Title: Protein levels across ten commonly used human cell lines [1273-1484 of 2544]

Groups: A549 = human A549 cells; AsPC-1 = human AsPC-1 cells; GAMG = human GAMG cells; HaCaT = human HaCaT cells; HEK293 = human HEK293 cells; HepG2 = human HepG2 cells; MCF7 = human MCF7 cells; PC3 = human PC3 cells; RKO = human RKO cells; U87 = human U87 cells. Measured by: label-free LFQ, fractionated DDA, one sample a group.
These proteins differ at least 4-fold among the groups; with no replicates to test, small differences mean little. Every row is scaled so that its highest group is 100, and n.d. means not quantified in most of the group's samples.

gene	name	A549	AsPC-1	GAMG	HaCaT	HEK293	HepG2	MCF7	PC3	RKO	U87
MAD2L1	Mitotic spindle assembly checkpoint protein MAD2A	36	60	50	24	100	21	44	29	63	49
BOD1L1	Biorientation of chromosomes in cell division protein 1-like 1	84	41	100	42	88	70	53	51	21	85
LRRC16A	LRRC16A protein	60	100	53	60	11	<1	82	87	20	49
MPI	Mannose-6-phosphate isomerase	59	7	50	89	91	100	36	51	39	38
SLC25A12	Electrogenic aspartate/glutamate antiporter SLC25A12, mitochondrial	52	78	44	60	40	41	23	52	38	100
ATP2A3	Sarcoplasmic/endoplasmic reticulum calcium ATPase 3	3	n.d.	7	n.d.	n.d.	n.d.	100	n.d.	n.d.	n.d.
SYNE3	Nesprin-3	n.d.	n.d.	<1	<1	13	100	12	<1	1	67
MEAK7	MTOR-associated protein MEAK7	31	100	51	85	10	20	26	26	25	64
MAPRE2	Microtubule-associated protein RP/EB family member 2	52	22	41	76	42	100	3	17	35	61
UMOD	Uromodulin	100	n.d.	n.d.	n.d.	3	n.d.	<1	n.d.	n.d.	n.d.
THNSL1	Threonine synthase-like 1	31	8	8	17	8	18	47	13	100	51
ALDH3B1	Aldehyde dehydrogenase family 3 member B1	100	4	15	6	<1	<1	2	5	n.d.	86
LLGL2	LLGL scribble cell polarity complex component 2	43	100	n.d.	42	3	29	43	17	7	n.d.
DOCK5	Dedicator of cytokinesis protein 5	100	29	45	68	13	14	15	41	3	60
GPD1	Glycerol-3-phosphate dehydrogenase [NAD(+)], cytoplasmic	n.d.	n.d.	n.d.	n.d.	<1	100	n.d.	n.d.	n.d.	n.d.
DLGAP5	Disks large-associated protein 5	36	49	50	61	49	2	36	100	34	57
CTSZ	Cathepsin Z	100	13	n.d.	53	8	n.d.	n.d.	42	41	n.d.
RBL1	Retinoblastoma-like protein 1	24	51	33	53	27	100	65	33	22	63
TCF25	Ribosome quality control complex subunit TCF25	39	41	30	25	38	5	83	11	100	50
SLC20A1	Sodium-dependent phosphate transporter 1	7	17	20	11	5	7	3	36	10	100
RIOX1	Ribosomal oxygenase 1	40	44	39	49	19	43	60	100	67	30
PRIM1	DNA primase small subunit	43	54	57	67	100	10	40	39	55	30
FRY	Protein furry homolog	15	100	9	18	18	13	8	15	13	10
DAGLB	Diacylglycerol lipase-beta	28	34	100	29	17	14	40	54	10	30
ABCC2	ATP-binding cassette sub-family C member 2	100	n.d.	n.d.	n.d.	n.d.	53	n.d.	n.d.	n.d.	1
AACS	Acetoacetyl-CoA synthetase	45	63	21	51	21	37	100	45	8	17
AKAP8L	A-kinase anchor protein 8-like	41	37	31	36	69	100	58	46	20	33
OSTF1	Osteoclast-stimulating factor 1	36	100	40	88	23	9	27	20	20	58
SIPA1L1	Signal-induced proliferation-associated 1-like protein 1	4	32	<1	21	1	<1	31	100	34	24
PPT1	Palmitoyl-protein thioesterase 1	67	93	21	40	92	100	72	23	21	26
SCARB1	Scavenger receptor class B member 1	40	34	<1	20	19	100	45	37	38	n.d.
ATG7	Ubiquitin-like modifier-activating enzyme ATG7	37	42	55	18	27	17	34	74	32	100
NAPG	Gamma-soluble NSF attachment protein	29	93	90	33	25	48	69	100	53	61
CASP3	Caspase-3	43	96	42	35	78	100	6	31	47	54
CYGB	Cytoglobin	n.d.	100	n.d.	n.d.	n.d.	n.d.	n.d.	n.d.	1	n.d.
MVK	Mevalonate kinase	39	41	87	64	20	100	36	43	25	38
PFKFB2	6-phosphofructo-2-kinase/fructose-2,6-bisphosphatase 2	12	100	13	76	13	19	30	83	8	9
IFIT2	Interferon-induced protein with tetratricopeptide repeats 2	<1	100	5	22	n.d.	n.d.	n.d.	14	n.d.	n.d.
GOLM1	Golgi membrane protein 1	45	100	47	60	28	1	93	28	78	11
PHF3	PHD finger protein 3	55	40	36	43	100	79	52	20	60	19
EHBP1L1	EH domain-binding protein 1-like protein 1	74	60	86	96	<1	12	50	99	46	100
LSR	Lipolysis-stimulated lipoprotein receptor	9	100	n.d.	48	16	54	87	44	28	n.d.
PARD3	Partitioning defective 3 homolog	100	21	32	54	70	53	61	84	66	39
MAN2C1	Alpha-mannosidase 2C1	88	14	100	30	41	35	32	38	n.d.	57
MTCL1	Microtubule cross-linking factor 1	100	42	90	4	13	1	3	88	49	28
MYO5A	Unconventional myosin-Va	65	11	72	39	43	4	62	64	69	100
SPECC1	Cytospin-B	100	40	58	58	22	10	36	32	13	38
SLC1A4	Neutral amino acid transporter A	24	28	29	51	11	100	15	19	12	27
ADD1	Alpha-adducin	77	52	93	29	100	94	22	34	18	99
NQO2	Ribosyldihydronicotinamide dehydrogenase [quinone]	57	8	83	15	7	49	8	23	100	42
AFAP1	Actin filament-associated protein 1	20	18	100	4	1	n.d.	3	34	2	11
ASRGL1	Isoaspartyl peptidase/L-asparaginase	11	2	2	n.d.	19	100	17	7	n.d.	n.d.
KIF2C	Kinesin-like protein KIF2C	28	92	61	72	100	5	47	44	76	36
PTBP3	Polypyrimidine tract-binding protein 3	100	96	46	88	44	43	95	38	56	20
CAP2	Adenylyl cyclase-associated protein 2	100	43	98	13	14	43	48	88	26	n.d.
ITGB5	Integrin beta-5	100	7	23	15	4	18	28	6	3	14
TFPI2	Tissue factor pathway inhibitor 2	6	n.d.	n.d.	n.d.	n.d.	n.d.	n.d.	3	n.d.	100
USP34	Ubiquitin carboxyl-terminal hydrolase 34	46	37	15	20	37	100	33	30	18	18
ST3GAL1	CMP-N-acetylneuraminate-beta-galactosamide-alpha-2,3-sialyltransferase 1	<1	15	n.d.	1	n.d.	8	8	100	6	24
A2ML1	Alpha-2-macroglobulin-like protein 1	n.d.	100	n.d.	2	n.d.	n.d.	n.d.	n.d.	n.d.	n.d.
CEP170B	Centrosomal protein of 170 kDa protein B	6	29	<1	100	3	<1	32	2	5	10
POLD2	DNA polymerase delta subunit 2	68	80	69	100	91	15	55	65	50	44
PTPRK	Protein-tyrosine-phosphatase	28	42	62	40	17	100	63	32	n.d.	24
GPX8	Glutathione peroxidase	53	39	100	24	26	n.d.	41	47	42	99
MTHFS	5-formyltetrahydrofolate cyclo-ligase	100	31	18	55	39	84	40	16	33	19
COQ8A	Atypical kinase COQ8A, mitochondrial	14	13	5	9	55	100	20	22	17	<1
SRXN1	Sulfiredoxin-1	100	47	95	54	18	41	31	59	96	32
PDPR	Pyruvate dehydrogenase phosphatase regulatory subunit, mitochondrial	38	66	19	33	19	80	35	43	51	100
PIP4K2C	Phosphatidylinositol 5-phosphate 4-kinase type-2 gamma	62	100	46	67	24	55	80	67	48	58
CDH2	Cadherin-2	60	n.d.	52	47	19	100	n.d.	49	n.d.	36
EPS8	Epidermal growth factor receptor kinase substrate 8	100	2	99	73	33	64	46	43	14	69
HID1	Protein HID1	5	n.d.	n.d.	1	n.d.	2	100	18	9	n.d.
RNASET2	Ribonuclease T2	11	2	n.d.	17	31	100	49	2	7	5
VARS2	Valine--tRNA ligase, mitochondrial	17	12	9	14	16	100	18	21	28	7
PRIM2	DNA primase large subunit	52	66	75	71	100	18	50	59	64	44
CEMIP2	Cell surface hyaluronidase CEMIP2	100	32	<1	25	2	52	6	8	n.d.	n.d.
RASA1	Ras GTPase-activating protein 1	30	31	74	28	19	26	33	51	86	100
DOCK6	Dedicator of cytokinesis protein 6	10	30	3	7	13	8	100	20	16	1
SLC39A7	Zinc transporter SLC39A7	n.d.	18	54	4	16	100	25	73	24	52
ZFYVE1	Zinc finger FYVE domain-containing protein 1	9	7	10	7	8	3	11	100	3	17
CLMN	Calmin	52	100	13	15	4	13	20	n.d.	3	23
DUSP23	Dual specificity protein phosphatase 23	77	94	2	3	<1	<1	100	5	51	15
NIPSNAP3A	Protein NipSnap homolog 3A	28	26	12	37	12	18	42	33	5	100
SERPINB8	Serpin B8	15	60	15	100	n.d.	<1	<1	63	80	75
FASTKD5	FAST kinase domain-containing protein 5, mitochondrial	38	25	28	30	25	100	16	41	85	26
CDH3	Cadherin-3	n.d.	100	n.d.	74	n.d.	n.d.	25	n.d.	n.d.	n.d.
FABP3	Fatty acid-binding protein, heart	<1	n.d.	n.d.	2	n.d.	n.d.	n.d.	4	n.d.	100
MGMT	Methylated-DNA--protein-cysteine methyltransferase	19	58	n.d.	59	n.d.	25	100	28	53	n.d.
TBC1D13	TBC1 domain family member 13	38	19	56	25	42	53	7	42	100	59
PCCB	Propionyl-CoA carboxylase beta chain, mitochondrial	36	22	6	25	21	100	38	22	7	26
FBLIM1	Filamin-binding LIM protein 1	33	90	44	100	<1	9	n.d.	51	n.d.	4
SGSH	N-sulphoglucosamine sulphohydrolase	15	10	5	2	12	100	40	29	5	32
SH3PXD2B	SH3 and PX domain-containing protein 2B	73	23	36	43	17	10	15	27	21	100
PWP1	Periodic tryptophan protein 1 homolog	100	96	80	98	94	93	99	98	87	24
FLYWCH2	FLYWCH family member 2	63	33	36	23	30	30	100	35	76	35
NDUFAF7	Protein arginine methyltransferase NDUFAF7, mitochondrial	38	18	25	28	25	100	21	30	40	25
TTC38	Tetratricopeptide repeat protein 38	20	19	4	7	28	100	2	12	19	7
SDSL	Serine dehydratase-like	21	7	18	7	2	3	100	10	17	20
ZMYM4	Zinc finger MYM-type protein 4	35	44	49	23	100	28	35	43	39	23
PTGDS	Prostaglandin-H2 D-isomerase	100	n.d.	1	n.d.	8	n.d.	2	n.d.	n.d.	n.d.
DDX60L	Probable ATP-dependent RNA helicase DDX60-like	18	100	n.d.	<1	n.d.	n.d.	n.d.	n.d.	n.d.	n.d.
CTSH	Pro-cathepsin H	3	5	n.d.	100	2	52	5	5	n.d.	n.d.
KIF13B	Kinesin-like protein KIF13B	78	38	58	36	11	73	40	27	22	100
CD109	CD109 antigen	25	82	16	100	3	n.d.	2	6	<1	9
TGFBR2	TGF-beta receptor type-2	10	12	n.d.	<1	n.d.	100	n.d.	2	n.d.	2
CAVIN2	Caveolae-associated protein 2	100	12	n.d.	1	n.d.	4	n.d.	n.d.	n.d.	n.d.
TAGLN	Transgelin	89	88	14	52	<1	22	<1	n.d.	100	3
EDIL3	EGF-like repeat and discoidin I-like domain-containing protein 3	n.d.	2	47	n.d.	n.d.	n.d.	n.d.	20	n.d.	100
ANK2	Ankyrin-2	9	11	21	17	95	17	16	18	24	100
RDH14	Retinol dehydrogenase 14	68	32	33	38	37	100	36	81	23	56
RPS6KA4	Ribosomal protein S6 kinase alpha-4	7	89	72	100	8	11	37	62	30	33
ELOVL5	Very long chain fatty acid elongase 5	19	17	100	13	14	19	6	75	n.d.	57
DIAPH2	Protein diaphanous homolog 2	83	1	67	67	60	42	51	44	59	100
PTPRJ	Receptor-type tyrosine-protein phosphatase eta	100	<1	61	<1	1	n.d.	28	1	<1	10
LPXN	Leupaxin	n.d.	n.d.	1	n.d.	n.d.	n.d.	n.d.	29	n.d.	100
NVL	Nuclear valosin-containing protein-like	44	66	24	74	100	29	56	39	58	11
GCA	Grancalcin	23	38	17	2	19	33	100	23	7	13
AMPH	Amphiphysin	n.d.	n.d.	100	n.d.	2	n.d.	n.d.	n.d.	n.d.	44
VTI1B	Vesicle transport through interaction with t-SNAREs homolog 1B	40	18	34	35	28	29	61	100	44	60
NUDCD3	NudC domain-containing protein 3	62	50	100	98	56	19	46	77	34	54
DHODH	Dihydroorotate dehydrogenase (quinone), mitochondrial	44	62	43	67	20	71	100	24	77	62
ARG2	Arginase-2, mitochondrial	n.d.	1	n.d.	n.d.	15	100	n.d.	<1	28	<1
SORT1	Sortilin	6	18	9	2	6	100	49	4	7	n.d.
PSMB9	Proteasome subunit beta type-9	9	63	100	46	n.d.	7	<1	5	3	13
SLC16A2	Monocarboxylate transporter 8	9	8	100	2	n.d.	n.d.	n.d.	7	4	21
HDDC2	5'-deoxynucleotidase HDDC2	44	30	50	19	100	46	54	21	35	31
EEFSEC	Selenocysteine-specific elongation factor	56	92	63	85	61	77	100	35	9	26
SPARC	SPARC	n.d.	n.d.	100	n.d.	n.d.	n.d.	n.d.	n.d.	n.d.	20
ADGRE5	Adhesion G protein-coupled receptor E5	22	17	59	19	11	2	18	100	31	66
CCT6B	T-complex protein 1 subunit zeta-2	1	n.d.	100	58	3	<1	<1	32	74	n.d.
TLN2	Talin-2	67	100	71	29	3	74	36	10	4	22
SLC27A3	Long-chain fatty acid transport protein 3	n.d.	27	n.d.	100	12	3	90	30	2	<1
DUOX1	Dual oxidase 1	n.d.	<1	n.d.	100	n.d.	n.d.	n.d.	n.d.	n.d.	n.d.
MGLL	Monoglyceride lipase	42	33	17	<1	<1	n.d.	4	47	3	100
CFDP1	Craniofacial development protein 1	38	36	30	47	42	47	100	21	28	35
FTL	Ferritin light chain	44	42	47	<1	4	55	<1	23	79	100
CRYL1	Lambda-crystallin homolog	12	2	13	n.d.	2	100	18	36	13	6
TP63	Tumor protein 63	<1	47	n.d.	100	n.d.	n.d.	n.d.	n.d.	n.d.	n.d.
TMX2	Thioredoxin-related transmembrane protein 2	54	51	80	90	25	100	43	87	35	59
MYEF2	Myelin expression factor 2	100	n.d.	14	n.d.	17	40	45	13	n.d.	31
RAB11FIP1	Rab11 family-interacting protein 1	59	100	55	62	39	20	45	60	40	56
MACROD1	ADP-ribose glycohydrolase MACROD1	8	8	11	55	62	47	100	30	17	50
SNTB2	Beta-2-syntrophin	55	27	62	51	29	47	36	86	16	100
MAP7D1	MAP7 domain-containing protein 1	41	65	100	81	30	14	18	43	38	90
HSPA1L	Heat shock 70 kDa protein 1-like	35	29	2	62	100	29	38	7	19	7
NDUFS7	NADH dehydrogenase [ubiquinone] iron-sulfur protein 7, mitochondrial	74	28	18	36	61	100	35	26	27	36
WDFY1	WD repeat and FYVE domain-containing protein 1	44	22	63	37	32	78	46	52	14	100
MAN2B1	Lysosomal alpha-mannosidase	37	23	17	38	30	100	54	77	36	40
TSC1	Hamartin	56	8	29	21	46	76	34	5	40	100
S100A3	Protein S100-A3	100	<1	3	n.d.	n.d.	<1	n.d.	9	n.d.	1
NUDT9	ADP-ribose pyrophosphatase, mitochondrial	57	39	43	43	46	69	73	21	70	100
SACS	Sacsin	11	1	49	n.d.	100	<1	<1	32	n.d.	18
UAP1L1	UDP-N-acetylhexosamine pyrophosphorylase-like protein 1	6	n.d.	52	34	8	42	19	22	52	100
PARD6B	Partitioning defective 6 homolog beta	17	12	17	8	14	32	100	12	13	2
TTC4	Tetratricopeptide repeat protein 4	29	61	58	44	60	8	33	61	100	83
CNPY3	Protein canopy homolog 3	34	48	54	38	22	100	57	40	19	34
MARS2	Methionine--tRNA ligase, mitochondrial	15	24	n.d.	22	17	100	26	11	62	5
RBMS2	RNA-binding motif, single-stranded-interacting protein 2	71	100	20	33	19	26	17	31	9	27
CELSR2	Cadherin EGF LAG seven-pass G-type receptor 2	2	2	n.d.	6	2	n.d.	100	n.d.	n.d.	n.d.
UBA7	Ubiquitin-like modifier-activating enzyme 7	n.d.	100	50	14	n.d.	12	n.d.	n.d.	n.d.	29
MGST3	Glutathione S-transferase 3, mitochondrial	96	41	25	74	42	36	18	74	25	100
KDM3B	Lysine-specific demethylase 3B	92	80	95	61	100	52	96	38	90	22
KIF20A	Kinesin-like protein KIF20A	23	83	65	100	57	2	30	12	8	8
POLE	DNA polymerase epsilon catalytic subunit A	44	72	46	51	100	7	57	12	63	24
BCAR1	Breast cancer anti-estrogen resistance protein 1	37	89	70	100	13	23	67	62	27	13
BPTF	Bromodomain PHD finger transcription factor	60	51	21	42	100	77	90	64	42	25
EML3	Echinoderm microtubule-associated protein-like 3	31	21	34	53	18	19	100	39	42	43
C8orf82	UPF0598 protein C8orf82	48	9	6	25	9	67	57	100	32	44
BCOR	BCL-6 corepressor	3	<1	n.d.	4	100	1	3	n.d.	1	n.d.
STAT6	Signal transducer and activator of transcription 6	37	42	n.d.	100	9	11	22	14	49	34
DLG5	Disks large homolog 5	33	35	2	52	<1	n.d.	19	100	4	<1
GABARAPL2	Gamma-aminobutyric acid receptor-associated protein-like 2	n.d.	6	6	4	27	n.d.	100	28	36	38
MTA1	Metastasis-associated protein MTA1	51	38	22	55	100	35	61	42	44	39
MRPL58	Large ribosomal subunit protein mL62	63	41	31	42	64	100	57	23	34	47
PALS2	Protein PALS2	66	31	78	41	100	40	15	26	75	58
SCAMP1	Secretory carrier-associated membrane protein 1	54	29	100	22	39	44	73	55	40	45
CMAS	N-acylneuraminate cytidylyltransferase	53	21	47	63	48	51	100	73	46	78
AJUBA	LIM domain-containing protein ajuba	12	n.d.	18	40	4	100	7	33	6	n.d.
CD47	Leukocyte surface antigen CD47	28	98	95	74	n.d.	n.d.	50	100	25	47
ACADS	Short-chain specific acyl-CoA dehydrogenase, mitochondrial	16	23	2	13	21	100	12	45	43	25
TAX1BP3	Tax1-binding protein 3	59	39	44	100	11	14	42	41	31	57
RIDA	2-iminobutanoate/2-iminopropanoate deaminase	18	7	17	13	17	13	28	34	100	30
RCN3	Reticulocalbin-3	n.d.	57	17	n.d.	n.d.	n.d.	n.d.	100	n.d.	29
STX8	Syntaxin-8	100	25	62	37	43	34	26	33	52	82
HS2ST1	Heparan sulfate 2-O-sulfotransferase 1	29	26	40	19	34	100	26	26	34	21
RBM47	RNA-binding protein 47	100	70	4	28	2	23	45	n.d.	n.d.	2
YTHDC2	3'-5' RNA helicase YTHDC2	62	32	53	44	100	35	21	30	23	14
STK10	Serine/threonine-protein kinase 10	34	30	100	75	26	19	87	76	58	67
RTKN	Rhotekin	5	31	n.d.	100	3	23	94	36	49	2
MT2A	Metallothionein-2	11	3	14	13	2	n.d.	4	8	100	53
GPD1L	Glycerol-3-phosphate dehydrogenase 1-like protein	48	53	10	27	60	30	43	100	41	94
SPOUT1	28S rRNA (uridine-N(3))-methyltransferase	29	48	29	81	35	43	69	21	100	33
COX20	Cytochrome c oxidase assembly protein COX20, mitochondrial	59	86	99	41	21	95	45	100	78	77
ADD2	Beta-adducin	100	10	27	6	61	23	6	8	n.d.	17
STK4	Serine/threonine-protein kinase 4	32	19	25	34	32	28	26	38	100	25
BICC1	Protein bicaudal C homolog 1	100	n.d.	n.d.	n.d.	n.d.	n.d.	n.d.	1	n.d.	1
SORL1	Sortilin-related receptor	2	7	6	38	7	100	20	22	n.d.	n.d.
CHTOP	Chromatin target of PRMT1 protein	49	40	12	41	100	36	62	21	30	20
FXN	Frataxin, mitochondrial	29	22	24	38	34	100	18	19	62	39
ENDOD1	Endonuclease domain-containing 1 protein	21	53	40	100	26	25	36	52	3	51
GSTT1	Glutathione S-transferase theta-1	n.d.	18	n.d.	30	n.d.	100	25	27	11	11
SLC4A2	Anion exchange protein 2	75	68	42	5	28	15	55	89	100	83
RETSAT	All-trans-retinol 13,14-reductase	52	28	26	69	18	81	15	100	28	40
ARHGEF10L	Rho guanine nucleotide exchange factor 10-like protein	<1	<1	n.d.	<1	n.d.	100	4	n.d.	<1	<1
RACGAP1	Rac GTPase-activating protein 1	46	75	100	80	45	2	49	28	41	41
TRMT61A	tRNA (adenine(58)-N(1))-methyltransferase catalytic subunit TRMT61A	41	39	54	80	19	43	24	78	100	44
RAB11FIP5	Rab11 family-interacting protein 5	52	42	53	40	18	14	2	65	41	100
RBP1	Retinol-binding protein 1	<1	<1	n.d.	n.d.	100	22	n.d.	n.d.	n.d.	1
LRRC20	Leucine-rich repeat-containing protein 20	54	11	45	23	10	19	5	100	12	14
PHLDB2	Pleckstrin homology-like domain family B member 2	40	80	36	100	<1	6	n.d.	21	n.d.	29
PHC2	Polyhomeotic-like protein 2	40	31	34	31	81	100	23	65	51	34
JUNB	Transcription factor JunB	38	56	2	100	n.d.	8	77	39	27	8